**Whole-cell proteome of wild-type and two NudCL2 knockout clones of human HEK-293 cells**

NudCL2 (NudC-like protein 2) is a co-chaperone of the Hsp90 chaperone and localizes to the midbody, the protein-dense structure at the bridge between dividing daughter cells. NudCL2 was knocked out in HEK-293 cells with CRISPR/Cas9, which causes cytokinesis failure and an accumulation of multinucleated cells. Whole-cell lysates from the parental line and two separately derived knockout clones were compared by isobaric-tag quantification. RCC2 (regulator of chromosome condensation 2) is a midbody-associated protein.

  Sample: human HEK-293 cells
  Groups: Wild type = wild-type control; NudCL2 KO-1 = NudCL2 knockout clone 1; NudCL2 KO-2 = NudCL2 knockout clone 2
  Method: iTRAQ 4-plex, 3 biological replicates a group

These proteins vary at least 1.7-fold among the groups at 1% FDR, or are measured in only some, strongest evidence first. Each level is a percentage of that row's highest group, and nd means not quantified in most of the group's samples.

derp12: Wild type = 40, NudCL2 KO-1 = 37, NudCL2 KO-2 = 100; RCC2: Wild type = 100, NudCL2 KO-1 = 41, NudCL2 KO-2 = 45; FHL1: Wild type = 100, NudCL2 KO-1 = 54, NudCL2 KO-2 = 52; B7Z5V0 (cDNA FLJ53647, highly similar to Four and a half LIM domains protein 1): Wild type = 100, NudCL2 KO-1 = 59, NudCL2 KO-2 = 51; VCPIP1: Wild type = 60, NudCL2 KO-1 = 57, NudCL2 KO-2 = 100.

RCC2 and the LIM-domain protein FHL1 are highest in wild-type cells and lower in both knockout clones, so their loss is unlikely to be an artefact of a single clone. DERP12 and the deubiquitinase VCPIP1 are highest only in the second knockout clone, which points to a clone-specific difference rather than an effect of losing NudCL2.